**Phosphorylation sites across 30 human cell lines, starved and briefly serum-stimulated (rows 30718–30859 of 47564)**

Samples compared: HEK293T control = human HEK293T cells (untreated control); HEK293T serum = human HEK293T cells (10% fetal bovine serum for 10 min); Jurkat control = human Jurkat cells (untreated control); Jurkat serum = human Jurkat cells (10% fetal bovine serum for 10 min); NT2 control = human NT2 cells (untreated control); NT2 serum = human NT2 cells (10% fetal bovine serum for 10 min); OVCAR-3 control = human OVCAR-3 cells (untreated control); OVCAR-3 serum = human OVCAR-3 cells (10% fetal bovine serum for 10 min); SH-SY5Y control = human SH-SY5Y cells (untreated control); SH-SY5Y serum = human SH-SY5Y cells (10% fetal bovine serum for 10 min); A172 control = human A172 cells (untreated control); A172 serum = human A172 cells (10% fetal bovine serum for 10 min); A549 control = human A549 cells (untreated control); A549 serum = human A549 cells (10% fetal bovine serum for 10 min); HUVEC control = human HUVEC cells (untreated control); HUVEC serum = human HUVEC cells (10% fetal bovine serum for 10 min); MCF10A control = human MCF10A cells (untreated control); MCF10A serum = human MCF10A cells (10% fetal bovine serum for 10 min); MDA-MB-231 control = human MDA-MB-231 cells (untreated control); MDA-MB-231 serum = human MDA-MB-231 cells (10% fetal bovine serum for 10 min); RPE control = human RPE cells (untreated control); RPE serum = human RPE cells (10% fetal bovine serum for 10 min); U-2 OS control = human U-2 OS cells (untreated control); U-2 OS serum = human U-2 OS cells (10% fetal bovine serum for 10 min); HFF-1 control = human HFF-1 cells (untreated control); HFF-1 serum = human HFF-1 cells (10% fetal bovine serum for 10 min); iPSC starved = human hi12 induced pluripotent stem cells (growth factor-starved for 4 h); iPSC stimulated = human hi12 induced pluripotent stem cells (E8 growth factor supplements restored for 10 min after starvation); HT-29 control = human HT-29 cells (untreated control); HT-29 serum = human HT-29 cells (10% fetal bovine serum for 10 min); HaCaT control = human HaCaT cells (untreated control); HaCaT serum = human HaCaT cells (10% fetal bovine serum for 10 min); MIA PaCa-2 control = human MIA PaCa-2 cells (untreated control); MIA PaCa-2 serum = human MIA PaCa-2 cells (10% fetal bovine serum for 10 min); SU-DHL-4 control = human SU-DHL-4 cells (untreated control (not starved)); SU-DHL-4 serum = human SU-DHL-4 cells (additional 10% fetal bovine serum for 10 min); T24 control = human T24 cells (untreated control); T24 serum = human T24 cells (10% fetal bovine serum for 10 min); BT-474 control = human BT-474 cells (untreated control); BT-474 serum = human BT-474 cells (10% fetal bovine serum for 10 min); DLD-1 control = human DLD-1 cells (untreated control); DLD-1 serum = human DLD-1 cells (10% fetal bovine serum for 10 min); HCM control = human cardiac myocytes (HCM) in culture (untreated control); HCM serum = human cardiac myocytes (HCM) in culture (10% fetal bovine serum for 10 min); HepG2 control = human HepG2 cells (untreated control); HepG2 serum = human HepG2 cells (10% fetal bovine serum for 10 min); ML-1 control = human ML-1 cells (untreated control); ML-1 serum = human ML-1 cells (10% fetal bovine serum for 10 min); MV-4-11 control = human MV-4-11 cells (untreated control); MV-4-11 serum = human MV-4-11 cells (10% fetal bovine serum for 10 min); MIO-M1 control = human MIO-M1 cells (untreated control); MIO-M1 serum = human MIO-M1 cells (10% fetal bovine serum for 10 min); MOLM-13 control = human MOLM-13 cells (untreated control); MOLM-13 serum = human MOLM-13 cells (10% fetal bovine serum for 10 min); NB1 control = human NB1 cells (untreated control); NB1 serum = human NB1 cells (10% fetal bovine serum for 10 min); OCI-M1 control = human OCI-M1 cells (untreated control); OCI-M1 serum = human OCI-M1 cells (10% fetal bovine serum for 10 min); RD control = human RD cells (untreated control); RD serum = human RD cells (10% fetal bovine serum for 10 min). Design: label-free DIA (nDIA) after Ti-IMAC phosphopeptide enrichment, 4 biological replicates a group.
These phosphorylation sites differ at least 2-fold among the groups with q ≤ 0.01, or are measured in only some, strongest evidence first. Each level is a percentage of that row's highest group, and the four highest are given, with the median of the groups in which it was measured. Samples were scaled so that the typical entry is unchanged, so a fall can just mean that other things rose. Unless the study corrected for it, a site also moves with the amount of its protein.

| gene | site | accession | protein | levels |
| --- | --- | --- | --- | --- |
| RIF1 | S1693 | Q5UIP0 | Telomere-associated protein RIF1 | Jurkat control (100), Jurkat serum (26), SU-DHL-4 control (23), T24 control (23), median of 10 (15) |
| SRP72 | S635 | O76094 | Signal recognition particle subunit SRP72 | SU-DHL-4 control (100), HEK293T control (4), SU-DHL-4 serum (2), HEK293T serum (<1) |
| CTNND2 | S285 | Q9UQB3 | Catenin delta-2 | BT-474 serum (100), BT-474 control (99), ML-1 serum (69), NB1 serum (32), median of 8 (25) |
| NASP | S246 | P49321 | Nuclear autoantigenic sperm protein | NT2 control (100), HaCaT control (25), HaCaT serum (<1), NT2 serum (<1) |
| TTK | S317 | P33981 | Dual specificity protein kinase TTK | OCI-M1 control (100), iPSC stimulated (75), OVCAR-3 serum (60), iPSC starved (59), median of 12 (43) |
| RBL1 | S1037 | P28749 | Retinoblastoma-like protein 1 | HEK293T control (100), T24 serum (74), MOLM-13 control (47), MDA-MB-231 control (45), median of 22 (18) |
| ZFHX2 | S1426 | Q9C0A1 | Zinc finger homeobox protein 2 | SH-SY5Y control (100), RD control (62), BT-474 serum (61), iPSC starved (58), median of 22 (16) |
| RFX7 | T487 | Q2KHR2 | DNA-binding protein RFX7 | iPSC stimulated (100), iPSC starved (80), SH-SY5Y control (42), NB1 control (41), median of 22 (22) |
| PHB1 | T91 | P35232 | Prohibitin 1 | MV-4-11 control (100), SU-DHL-4 control (96), MV-4-11 serum (89), SU-DHL-4 serum (55), median of 16 (18) |
| FAM161A | S492 | Q3B820 | Protein FAM161A | NB1 control (100), SH-SY5Y control (70), RD serum (67), RD control (59), median of 22 (25) |
| STAT4 | S733 | Q14765 | Signal transducer and activator of transcription 4 | Jurkat control (100), A549 serum (98), Jurkat serum (96), A549 control (92), median of 8 (13) |
| EPS8L2 | S466 | Q9H6S3 | Epidermal growth factor receptor kinase substrate 8-like protein 2 | HaCaT serum (100), OVCAR-3 serum (85), OVCAR-3 control (53), HaCaT control (44), median of 6 (44) |
| MARK4 | S45 | Q96L34 | MAP/microtubule affinity-regulating kinase 4 | ML-1 control (100), ML-1 serum (99), HCM control (45), RD control (37), median of 12 (28) |
| ZDHHC8 | S741 | Q9ULC8 | Palmitoyltransferase ZDHHC8 | A549 serum (100), HT-29 control (96), A549 control (93), HT-29 serum (48), median of 12 (9) |
| EIF1B | S9 | O60739 | Eukaryotic translation initiation factor 1b | HepG2 control (100), iPSC starved (82), SU-DHL-4 control (81), SU-DHL-4 serum (74), median of 10 (48) |
| HPS5 | S432 | Q9UPZ3 | BLOC-2 complex member HPS5 | OVCAR-3 control (100), NB1 serum (83), NB1 control (59), OVCAR-3 serum (51), median of 16 (20) |
| HDLBP | S1238 | Q00341 | Vigilin | HaCaT serum (100), HaCaT control (80), HT-29 serum (59), T24 control (49), median of 12 (6) |
| ZC3HAV1 | S590 | Q7Z2W4 | Zinc finger CCCH-type antiviral protein 1 | MOLM-13 serum (100), MOLM-13 control (99), OCI-M1 control (3), OCI-M1 serum (2) |
| HIVEP2 | S968 | P31629 | Transcription factor HIVEP2 | MCF10A serum (100), MCF10A control (71), SU-DHL-4 serum (18), NB1 control (18), median of 10 (15) |
| DOCK11 | S445 | Q5JSL3 | Dedicator of cytokinesis protein 11 | MIA PaCa-2 serum (100), MIA PaCa-2 control (30), NB1 control (6), NB1 serum (2), median of 6 (2) |
| PLEKHM2 | S327 | Q8IWE5 | Pleckstrin homology domain-containing family M member 2 | OVCAR-3 serum (100), MV-4-11 serum (46), MV-4-11 control (44), SH-SY5Y serum (3), median of 6 (3) |
| LRPPRC | S80 | P42704 | Leucine-rich PPR motif-containing protein, mitochondrial | HepG2 control (100), HepG2 serum (95), MOLM-13 control (32), MOLM-13 serum (25), median of 8 (18) |
| RFX7 | S773 | Q2KHR2 | DNA-binding protein RFX7 | SH-SY5Y serum (100), A549 serum (42), NB1 serum (29), HaCaT serum (24), median of 18 (11) |
| LDHA | S69 | P00338 | L-lactate dehydrogenase A chain | MCF10A serum (100), MCF10A control (77), MV-4-11 serum (50), MV-4-11 control (35), median of 20 (9) |
| ZFP90 | S406 | Q8TF47 | Zinc finger protein 90 homolog | iPSC starved (100), T24 control (97), iPSC stimulated (96), MIA PaCa-2 serum (61), median of 24 (21) |
| SDCBP2 | S7 | Q9H190 | Syntenin-2 | MCF10A control (100), MCF10A serum (75), HaCaT control (32), HaCaT serum (7), median of 6 (7) |
| NR2F1 | T54 | P10589 | COUP transcription factor 1 | SH-SY5Y control (100), SH-SY5Y serum (89), RPE serum (77), MIA PaCa-2 control (71), median of 14 (32) |
| TRAP1 | S568 | Q12931 | Heat shock protein 75 kDa, mitochondrial | HepG2 control (100), HepG2 serum (96), OCI-M1 control (63), OCI-M1 serum (41), median of 12 (9) |
| GEMIN2 | Y171 | O14893 | Gem-associated protein 2 | A549 control (100), HepG2 serum (96), iPSC starved (95), HepG2 control (87), median of 38 (28) |
| ARHGEF1 | S266 | Q92888 | Rho guanine nucleotide exchange factor 1 | HCM control (100), HFF-1 serum (99), HFF-1 control (82), HCM serum (74), median of 14 (20) |
| NSD1 | S935 | Q96L73 | Histone-lysine N-methyltransferase, H3 lysine-36 specific | BT-474 control (100), MIA PaCa-2 control (36), MDA-MB-231 control (21), MDA-MB-231 serum (9), median of 6 (9) |
| GATAD2A | S114 | Q86YP4 | Transcriptional repressor p66-alpha | Jurkat control (100), Jurkat serum (89), MV-4-11 serum (77), MV-4-11 control (75), median of 60 (32) |
| ARAF | Y302 | P10398 | Serine/threonine-protein kinase A-Raf | SU-DHL-4 serum (100), MIA PaCa-2 serum (65), RD serum (34), HUVEC control (34), median of 22 (15) |
| DENND2A | S334 | Q9ULE3 | DENN domain-containing protein 2A | OVCAR-3 serum (100), HFF-1 serum (94), OVCAR-3 control (62), RPE serum (23), median of 18 (12) |
| PECAM1 | Y713 | P16284 | Platelet endothelial cell adhesion molecule | HUVEC control (100), HUVEC serum (63), MOLM-13 control (3), MOLM-13 serum (1) |
| HECTD4 | S1716 | Q9Y4D8 | Probable E3 ubiquitin-protein ligase HECTD4 | NB1 serum (100), NB1 control (33), RD serum (26), SH-SY5Y serum (22), median of 14 (13) |
| DVL2 | S717 | O14641 | Segment polarity protein dishevelled homolog DVL-2 | HEK293T control (100), HFF-1 control (50), iPSC starved (43), iPSC stimulated (38), median of 20 (13) |
| DGKB | S420 | Q9Y6T7 | Diacylglycerol kinase beta | MIO-M1 serum (100), MIO-M1 control (23), SH-SY5Y serum (8), HCM serum (7), median of 6 (7) |
| PPFIA1 | S1133 | Q13136 | Liprin-alpha-1 | HEK293T control (100), NT2 control (67), HEK293T serum (50), NT2 serum (37), median of 6 (37) |
| SNAP91 | S325 | O60641 | Clathrin coat assembly protein AP180 | NB1 control (100), NB1 serum (85), SH-SY5Y control (11), SH-SY5Y serum (<1) |
| RANBP2 | T1399 | P49792 | E3 SUMO-protein ligase RanBP2 | MV-4-11 control (100), MV-4-11 serum (88), iPSC starved (10), iPSC stimulated (<1) |
| DENND1C | S715 | Q8IV53 | DENN domain-containing protein 1C | MV-4-11 serum (100), MOLM-13 serum (92), MOLM-13 control (81), MV-4-11 control (72), median of 6 (72) |
| ZNF446 | T143 | Q9NWS9 | Zinc finger protein 446 | U-2 OS serum (100), MIA PaCa-2 control (73), SH-SY5Y serum (72), U-2 OS control (39), median of 8 (26) |
| EVI2A | T195 | P22794 | Protein EVI2A | MDA-MB-231 serum (100), MDA-MB-231 control (99), MIO-M1 control (59), SU-DHL-4 control (51), median of 10 (31) |
| STIM1 | S633 | Q13586 | Stromal interaction molecule 1 | OVCAR-3 control (100), OVCAR-3 serum (<1) |
| ANLN | T397 | Q9NQW6 | Anillin | T24 control (100), MDA-MB-231 control (99), MDA-MB-231 serum (98), U-2 OS serum (81), median of 28 (46) |
| MICALL1 | S470 | Q8N3F8 | MICAL-like protein 1 | T24 serum (100), MIA PaCa-2 serum (51), T24 control (<1), MIA PaCa-2 control (<1) |
| THRAP3 | S323 | Q9Y2W1 | Thyroid hormone receptor-associated protein 3 | Jurkat serum (100), NT2 control (23), BT-474 serum (13), OCI-M1 serum (10), median of 14 (5) |
| ALDH18A1 | S97 | P54886 | Delta-1-pyrroline-5-carboxylate synthase | HepG2 control (100), HepG2 serum (49), ML-1 serum (6), ML-1 control (4), median of 8 (4) |
| GLI3 | T669 | P10071 | Transcriptional activator GLI3 | OVCAR-3 serum (100), OVCAR-3 control (85), U-2 OS serum (46), iPSC starved (13), median of 8 (12) |
| RPRD2 | T723 | Q5VT52 | Regulation of nuclear pre-mRNA domain-containing protein 2 | NB1 serum (100), NB1 control (100), MCF10A control (82), SH-SY5Y control (82), median of 60 (48) |
| FUBP1 | S99 | Q96AE4 | Far upstream element-binding protein 1 | MIA PaCa-2 serum (100), OVCAR-3 control (96), SU-DHL-4 serum (90), OVCAR-3 serum (79), median of 20 (40) |
| EEF1D | T129 | P29692 | Elongation factor 1-delta | MIA PaCa-2 control (100), MIA PaCa-2 serum (46), HaCaT control (14), HT-29 serum (7), median of 16 (4) |
| SMAD6 | S280 | O43541 | Mothers against decapentaplegic homolog 6 | ML-1 control (100), ML-1 serum (<1) |
| CRYBG2 | S1056 | Q8N1P7 | Beta/gamma crystallin domain-containing protein 2 | DLD-1 control (100), DLD-1 serum (98), HaCaT control (10), HaCaT serum (5), median of 8 (3) |
| IKZF2 | S78 | Q9UKS7 | Zinc finger protein Helios | SU-DHL-4 serum (100), MCF10A serum (51), SU-DHL-4 control (41), OVCAR-3 serum (30), median of 8 (8) |
| GRAP | S157 | Q13588 | GRB2-related adapter protein | MV-4-11 serum (100), MV-4-11 control (88), SU-DHL-4 control (34), SU-DHL-4 serum (28), median of 8 (20) |
| ABLIM1 | S756 | O14639 | Actin-binding LIM protein 1 | U-2 OS control (100), U-2 OS serum (64), DLD-1 control (55), DLD-1 serum (36), median of 16 (15) |
| SH3BP5 | S421 | O60239 | SH3 domain-binding protein 5 | A172 control (100), HEK293T control (92), U-2 OS serum (74), U-2 OS control (71), median of 16 (59) |
| WDR70 | T36 | Q9NW82 | WD repeat-containing protein 70 | BT-474 control (100), HCM control (91), HT-29 control (42), HEK293T control (39), median of 20 (15) |
| TGIF1 | S291 | Q15583 | Homeobox protein TGIF1 | iPSC starved (100), HCM serum (98), iPSC stimulated (95), HepG2 serum (77), median of 24 (38) |
| CDK11B | T595 | P21127 | Cyclin-dependent kinase 11B | MIA PaCa-2 serum (100), HepG2 serum (86), HepG2 control (84), MIA PaCa-2 control (83), median of 60 (47) |
| EGFR | S995 | P00533 | Epidermal growth factor receptor | OVCAR-3 serum (100), A172 serum (68), OVCAR-3 control (60), HaCaT control (54), median of 20 (17) |
| ZYX | S505 | Q15942 | Zyxin | MIO-M1 serum (100), ML-1 serum (34), HCM control (28), ML-1 control (23), median of 12 (5) |
| NUDCD2 | S2 | Q8WVJ2 | NudC domain-containing protein 2 | SU-DHL-4 control (100), SU-DHL-4 serum (60), MIA PaCa-2 serum (2), MIA PaCa-2 control (<1) |
| PGK1 | S305 | P00558 | Phosphoglycerate kinase 1 | MV-4-11 control (100), MV-4-11 serum (40), ML-1 control (38), MCF10A serum (33), median of 16 (13) |
| PPM1G | S537 | O15355 | Protein phosphatase 1G | Jurkat serum (100), HEK293T serum (93), U-2 OS control (68), NB1 control (55), median of 30 (32) |
| MTMR10 | T755 | Q9NXD2 | Myotubularin-related protein 10 | HT-29 serum (100), HT-29 control (90), MIO-M1 serum (25), MIO-M1 control (20), median of 8 (10) |
| DARS1 | S249 | P14868 | Aspartate--tRNA ligase, cytoplasmic | MCF10A control (100), MCF10A serum (81), HCM control (74), HFF-1 control (72), median of 60 (46) |
| MYPOP | S21 | Q86VE0 | Myb-related transcription factor, partner of profilin | MOLM-13 control (100), MOLM-13 serum (89), RPE control (33), MIO-M1 serum (20), median of 12 (12) |
| SRRM2 | S1232 | Q9UQ35 | Serine/arginine repetitive matrix protein 2 | NT2 control (100), NT2 serum (<1) |
| CASC3 | T441 | O15234 | Protein CASC3 | Jurkat serum (100), Jurkat control (88), HaCaT control (40), OCI-M1 control (32), median of 12 (17) |
| SMPD4 | S389 | Q9NXE4 | Sphingomyelin phosphodiesterase 4 | Jurkat control (100), A172 serum (85), Jurkat serum (75), OCI-M1 control (57), median of 52 (26) |
| PLEKHM2 | S334 | Q8IWE5 | Pleckstrin homology domain-containing family M member 2 | OVCAR-3 control (100), OVCAR-3 serum (91), ML-1 control (32), NT2 serum (29), median of 18 (14) |
| N4BP1 | S398 | O75113 | NEDD4-binding protein 1 | MCF10A serum (100), HaCaT serum (18), Jurkat serum (16), ML-1 serum (14), median of 22 (7) |
| CDC23 | S593 | Q9UJX2 | Cell division cycle protein 23 homolog | iPSC stimulated (100), NT2 serum (99), NT2 control (99), MDA-MB-231 control (76), median of 24 (33) |
| PDLIM5 | S32 | Q96HC4 | PDZ and LIM domain protein 5 | HCM serum (100), HCM control (98), HUVEC control (90), HUVEC serum (71), median of 12 (28) |
| CADM1 | T422 | Q9BY67 | Cell adhesion molecule 1 | SH-SY5Y serum (100), SH-SY5Y control (58), MOLM-13 serum (45), U-2 OS serum (35), median of 20 (16) |
| SPPL2B | S532 | Q8TCT7 | Signal peptide peptidase-like 2B | MOLM-13 control (100), MOLM-13 serum (87), MCF10A serum (64), NB1 serum (57), median of 10 (14) |
| SMG7 | S781 | Q92540 | Nonsense-mediated mRNA decay factor SMG7 | SU-DHL-4 control (100), SU-DHL-4 serum (96), A172 serum (85), BT-474 control (84), median of 60 (56) |
| TCF20 | S505 | Q9UGU0 | Transcription factor 20 | SU-DHL-4 serum (100), SU-DHL-4 control (99), U-2 OS control (28), U-2 OS serum (27), median of 18 (14) |
| UTRN | S604 | P46939 | Utrophin | HepG2 control (100), HepG2 serum (94), MDA-MB-231 serum (42), MDA-MB-231 control (42), median of 10 (23) |
| TMF1 | S292 | P82094 | TATA element modulatory factor | HUVEC control (100), HEK293T serum (57), HUVEC serum (51), HEK293T control (42), median of 16 (21) |
| ADRM1 | S10 | Q16186 | Proteasomal ubiquitin receptor ADRM1 | MCF10A serum (100), T24 control (43), SH-SY5Y control (27), ML-1 control (25), median of 10 (14) |
| PRRC2C | S1542 | Q9Y520 | Protein PRRC2C | SU-DHL-4 serum (100), MDA-MB-231 serum (85), SU-DHL-4 control (75), MOLM-13 serum (54), median of 12 (20) |
| CSNK1D | S331 | P48730 | Casein kinase I isoform delta | OVCAR-3 control (100), SH-SY5Y control (61), HEK293T control (51), OVCAR-3 serum (45), median of 16 (19) |
| ZKSCAN1 | T366 | P17029 | Zinc finger protein with KRAB and SCAN domains 1 | BT-474 control (100), BT-474 serum (95), SH-SY5Y control (86), SH-SY5Y serum (55), median of 8 (9) |
| MARS1 | S209 | P56192 | Methionine--tRNA ligase, cytoplasmic | SU-DHL-4 control (100), SU-DHL-4 serum (68), SH-SY5Y control (45), Jurkat control (45), median of 10 (41) |
| KMT2B | S2455 | Q9UMN6 | Histone-lysine N-methyltransferase 2B | OCI-M1 control (100), OCI-M1 serum (77), MOLM-13 serum (69), MOLM-13 control (63), median of 32 (18) |
| LRRC58 | S24 | Q96CX6 | Leucine-rich repeat-containing protein 58 | DLD-1 serum (100), DLD-1 control (90), SH-SY5Y serum (73), MOLM-13 control (56), median of 10 (53) |
| PRUNE2 | S2727 | Q8WUY3 | Protein prune homolog 2 | RPE serum (100), HFF-1 serum (58), MIO-M1 control (27), RPE control (25), median of 10 (21) |
| RPUSD2 | S68 | Q8IZ73 | Pseudouridylate synthase RPUSD2 | HaCaT control (100), HaCaT serum (100), DLD-1 serum (79), DLD-1 control (76), median of 60 (50) |
| CEP295 | S1637 | Q9C0D2 | Centrosomal protein of 295 kDa | HEK293T control (100), HT-29 control (52), BT-474 control (45), HEK293T serum (31), median of 18 (13) |
| EHD3 | S320 | Q9NZN3 | EH domain-containing protein 3 | MIO-M1 serum (100), HCM serum (48), HCM control (31), HFF-1 control (29), median of 10 (23) |
| UNC45A | S472 | Q9H3U1 | Protein unc-45 homolog A | MOLM-13 serum (100), SU-DHL-4 control (86), MOLM-13 control (82), SU-DHL-4 serum (59), median of 14 (11) |
| ZC3H10 | S126 | Q96K80 | Zinc finger CCCH domain-containing protein 10 | Jurkat control (100), HEK293T serum (85), HEK293T control (77), Jurkat serum (66), median of 22 (31) |
| EEF2 | S418 | P13639 | Elongation factor 2 | MOLM-13 serum (100), MOLM-13 control (93), Jurkat control (34), SU-DHL-4 control (32), median of 16 (13) |
| AKNA | S1436 | Q7Z591 | Microtubule organization protein AKNA | OVCAR-3 control (100), OVCAR-3 serum (92), SU-DHL-4 serum (71), HepG2 control (46), median of 10 (29) |
| PTPN13 | T995 | Q12923 | Tyrosine-protein phosphatase non-receptor type 13 | ML-1 serum (100), ML-1 control (62), HFF-1 serum (47), HCM serum (29), median of 12 (10) |
| SRRM2 | S1893 | Q9UQ35 | Serine/arginine repetitive matrix protein 2 | SU-DHL-4 serum (100), SU-DHL-4 control (97), HaCaT control (36), Jurkat control (22), median of 8 (20) |
| KIF20A | S685 | O95235 | Kinesin-like protein KIF20A | Jurkat control (100), Jurkat serum (90), NT2 control (83), iPSC starved (60), median of 14 (36) |
| CEP250 | S1927 | Q9BV73 | Centrosome-associated protein CEP250 | SU-DHL-4 control (100), SU-DHL-4 serum (87), MIA PaCa-2 control (59), NB1 serum (56), median of 14 (30) |
| BCL9 | S1039 | O00512 | B-cell CLL/lymphoma 9 protein | NT2 control (100), OVCAR-3 control (44), OVCAR-3 serum (40), MIA PaCa-2 control (27), median of 14 (11) |
| MYH10 | S1952 | P35580 | Myosin-10 | HCM serum (100), HCM control (18), OCI-M1 control (16), OCI-M1 serum (11), median of 6 (11) |
| MISP | T224 | Q8IVT2 | Mitotic interactor and substrate of PLK1 | A549 serum (100), DLD-1 serum (80), DLD-1 control (78), HaCaT control (76), median of 12 (44) |
| EIF4A1 | T101 | P60842 | Eukaryotic initiation factor 4A-I | MOLM-13 control (100), MOLM-13 serum (93), OCI-M1 serum (60), OCI-M1 control (47), median of 6 (47) |
| ARFGEF3 | S1888 | Q5TH69 | Brefeldin A-inhibited guanine nucleotide-exchange protein 3 | RD serum (100), RD control (81), MCF10A serum (79), MDA-MB-231 serum (58), median of 18 (26) |
| RASAL2 | S904 | Q9UJF2 | Ras GTPase-activating protein nGAP | ML-1 control (100), iPSC stimulated (61), ML-1 serum (59), RPE control (43), median of 18 (20) |
| SASH1 | S699 | O94885 | SAM and SH3 domain-containing protein 1 | HUVEC serum (100), HUVEC control (81), T24 serum (41), OVCAR-3 serum (31), median of 20 (16) |
| GPATCH8 | S491 | Q9UKJ3 | G patch domain-containing protein 8 | MDA-MB-231 serum (100), MDA-MB-231 control (82), Jurkat serum (41), HepG2 control (24), median of 8 (22) |
| DNM3 | T353 | Q9UQ16 | Dynamin-3 | ML-1 control (100), ML-1 serum (33), OVCAR-3 serum (3), OVCAR-3 control (<1) |
| H1-3 | S2 | P16402 | Histone H1.3 | SU-DHL-4 control (100), SU-DHL-4 serum (71), A549 control (51), A549 serum (49), median of 50 (15) |
| MID1IP1 | S79 | Q9NPA3 | Mid1-interacting protein 1 | iPSC stimulated (100), T24 control (92), MCF10A control (88), iPSC starved (63), median of 16 (19) |
| SLC27A2 | T570 | O14975 | Long-chain fatty acid transport protein 2 | DLD-1 control (100), DLD-1 serum (89), A549 serum (29), OCI-M1 control (11), median of 8 (5) |
| PKP3 | S238 | Q9Y446 | Plakophilin-3 | HaCaT control (100), HaCaT serum (69), MCF10A control (34), DLD-1 control (26), median of 28 (13) |
| WDR59 | S603 | Q6PJI9 | GATOR2 complex protein WDR59 | HepG2 control (100), HepG2 serum (75), HCM control (67), HCM serum (59), median of 60 (35) |
| MEPCE | S334 | Q7L2J0 | 7SK snRNA methylphosphate capping enzyme | iPSC stimulated (100), iPSC starved (<1) |
| TMEM106B | Y50 | Q9NUM4 | Transmembrane protein 106B | HFF-1 control (100), HFF-1 serum (89), MOLM-13 serum (57), A549 control (53), median of 12 (33) |
| PDZD2 | T1099 | O15018 | PDZ domain-containing protein 2 | BT-474 control (100), HaCaT control (84), NB1 control (84), BT-474 serum (83), median of 6 (83) |
| EIF2B5 | S51 | Q13144 | Translation initiation factor eIF2B subunit epsilon | HT-29 control (100), RD serum (81), HT-29 serum (79), RD control (79), median of 20 (16) |
| RRP1 | T412 | P56182 | Ribosomal RNA processing protein 1 homolog A | MIA PaCa-2 serum (100), HaCaT control (88), MIA PaCa-2 control (85), Jurkat control (52), median of 18 (20) |
| ZNF768 | Y128 | Q9H5H4 | Zinc finger protein 768 | HEK293T control (100), HEK293T serum (86), iPSC stimulated (17), MDA-MB-231 control (11), median of 8 (9) |
| LMNA | S66 | P02545 | Prelamin-A/C | HaCaT serum (100), HaCaT control (95), MIA PaCa-2 serum (27), HT-29 control (26), median of 24 (11) |
| MAP4K1 | S430 | Q92918 | Mitogen-activated protein kinase kinase kinase kinase 1 | SU-DHL-4 control (100), SU-DHL-4 serum (64), Jurkat control (42), Jurkat serum (31), median of 6 (31) |
| KIRREL1 | S743 | Q96J84 | Kin of IRRE-like protein 1 | MIO-M1 serum (100), HCM serum (90), ML-1 control (77), HCM control (68), median of 24 (20) |
| FAM110C | S256 | Q1W6H9 | Protein FAM110C | Jurkat control (100), HT-29 serum (89), Jurkat serum (89), MCF10A control (38), median of 6 (38) |
| ERP44 | S96 | Q9BS26 | Endoplasmic reticulum resident protein 44 | MOLM-13 control (100), MOLM-13 serum (61), OCI-M1 serum (4), OCI-M1 control (<1) |
| BUB3 | T127 | O43684 | Mitotic checkpoint protein BUB3 | DLD-1 control (100), OCI-M1 serum (82), MV-4-11 control (76), DLD-1 serum (60), median of 12 (34) |
| SF1 | T232 | Q15637 | Splicing factor 1 | SU-DHL-4 control (100), SH-SY5Y control (64), OCI-M1 control (60), SH-SY5Y serum (59), median of 32 (37) |
| KCTD8 | S78 | Q6ZWB6 | BTB/POZ domain-containing protein KCTD8 | HEK293T control (100), HEK293T serum (84), iPSC stimulated (54), iPSC starved (54), median of 8 (40) |
| CDK12 | T893 | Q9NYV4 | Cyclin-dependent kinase 12 | MIA PaCa-2 serum (100), MIA PaCa-2 control (87), HaCaT serum (80), HFF-1 control (80), median of 60 (61) |
| ANK3 | S4181 | Q12955 | Ankyrin-3 | BT-474 serum (100), iPSC stimulated (75), BT-474 control (38), iPSC starved (24), median of 14 (15) |
| MAST3 | S754 | O60307 | Microtubule-associated serine/threonine-protein kinase 3 | SU-DHL-4 serum (100), SU-DHL-4 control (59), Jurkat serum (40), Jurkat control (40), median of 8 (21) |
| DYNC1I2 | S97 | Q13409 | Cytoplasmic dynein 1 intermediate chain 2 | HUVEC control (100), HUVEC serum (37), SU-DHL-4 serum (3), SU-DHL-4 control (<1) |
| PHRF1 | S1229 | Q9P1Y6 | PHD and RING finger domain-containing protein 1 | A549 control (100), A549 serum (97), HT-29 control (84), DLD-1 serum (83), median of 60 (52) |
| LDHA | S184 | P00338 | L-lactate dehydrogenase A chain | MCF10A serum (100), MCF10A control (75), SU-DHL-4 serum (74), SU-DHL-4 control (49), median of 8 (12) |
| CLASRP | S454 | Q8N2M8 | CLK4-associating serine/arginine rich protein | SU-DHL-4 control (100), MIA PaCa-2 control (97), SU-DHL-4 serum (84), HaCaT control (66), median of 14 (26) |
| NHSL1 | T1106 | Q5SYE7 | NHS-like protein 1 | HaCaT serum (100), HaCaT control (87), DLD-1 control (65), OVCAR-3 serum (64), median of 10 (43) |
| ATXN1L | S251 | P0C7T5 | Ataxin-1-like | U-2 OS serum (100), NB1 control (98), U-2 OS control (77), NB1 serum (73), median of 10 (46) |
| NEIL3 | S419 | Q8TAT5 | Endonuclease 8-like 3 | Jurkat serum (100), Jurkat control (69), RD serum (27), SH-SY5Y serum (23), median of 22 (12) |
| COPS8 | S175 | Q99627 | COP9 signalosome complex subunit 8 | SH-SY5Y control (100), T24 control (99), MV-4-11 control (65), RD control (59), median of 22 (15) |
| RHOF | S64 | Q9HBH0 | Rho-related GTP-binding protein RhoF | A549 control (100), MV-4-11 control (95), MV-4-11 serum (94), SU-DHL-4 serum (72), median of 18 (27) |